Metabolic enzyme levels in human TIG-3 fibroblasts after immortalization and Myc or RAS transformation (panel 1, part 2)

Normal human diploid TIG-3 fibroblasts were compared with a line immortalized by hTERT and SV40 large and small T antigens, and with two further lines transformed by either c-Myc or oncogenic H-RAS G12V. Myc and RAS are oncogenes known to reprogram nutrient uptake, biosynthesis and mitochondrial metabolism. Enzymes were quantified by targeted MRM against spiked heavy-isotope recombinant protein standards.

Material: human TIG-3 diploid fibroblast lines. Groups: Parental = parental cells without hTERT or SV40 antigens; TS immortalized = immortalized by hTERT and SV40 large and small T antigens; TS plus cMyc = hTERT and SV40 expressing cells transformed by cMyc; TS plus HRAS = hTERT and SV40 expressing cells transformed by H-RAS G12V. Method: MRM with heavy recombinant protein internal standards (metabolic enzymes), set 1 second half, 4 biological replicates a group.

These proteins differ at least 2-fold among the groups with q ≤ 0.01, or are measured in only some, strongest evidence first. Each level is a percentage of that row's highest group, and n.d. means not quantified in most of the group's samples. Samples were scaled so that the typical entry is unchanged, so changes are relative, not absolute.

- COQ3 Ubiquinone biosynthesis O-methyltransferase, mitochondrial [Q9NZJ6]; Parental = 2, TS immortalized = 11, TS plus cMyc = 100, TS plus HRAS = 62
- GFPT2 Glutamine--fructose-6-phosphate aminotransferase [isomerizing] 2 [O94808]; Parental = 32, TS immortalized = 23, TS plus cMyc = n.d., TS plus HRAS = 100
- PCYT2 Ethanolamine-phosphate cytidylyltransferase [Q99447]; Parental = 100, TS immortalized = 59, TS plus cMyc = 31, TS plus HRAS = 73
- PPCDC Phosphopantothenoylcysteine decarboxylase [Q96CD2]; Parental = n.d., TS immortalized = n.d., TS plus cMyc = 15, TS plus HRAS = 100
- LPCAT2 Lysophosphatidylcholine acyltransferase 2 [Q7L5N7]; Parental = 62, TS immortalized = 11, TS plus cMyc = 100, TS plus HRAS = 48
- PRIM2 DNA primase large subunit [P49643]; Parental = 37, TS immortalized = 99, TS plus cMyc = 100, TS plus HRAS = 93
- SETDB1 Histone-lysine N-methyltransferase SETDB1 [Q15047]; Parental = 100, TS immortalized = 28, TS plus cMyc = 19, TS plus HRAS = 39
- PGM1 Phosphoglucomutase-1 [P36871]; Parental = 66, TS immortalized = 100, TS plus cMyc = 46, TS plus HRAS = 42
- POLE3 DNA polymerase epsilon subunit 3 [Q9NRF9]; Parental = 44, TS immortalized = 96, TS plus cMyc = 96, TS plus HRAS = 100
- PPCS Phosphopantothenate--cysteine ligase [Q9HAB8]; Parental = 100, TS immortalized = 81, TS plus cMyc = 35, TS plus HRAS = 92
- PPT1 Palmitoyl-protein thioesterase 1 [P50897]; Parental = 46, TS immortalized = 58, TS plus cMyc = 100, TS plus HRAS = 73

The DNA replication subunits PRIM2 and POLE3 are lower in the parental fibroblasts than in all three derived lines, which fits their faster proliferation. The coenzyme Q biosynthesis enzyme COQ3 is strongly raised in the Myc line. GFPT2, the rate-limiting enzyme of hexosamine synthesis, is highest in the RAS line and was not detected in the Myc line; PPCDC was detected only in the two oncogene-transformed lines.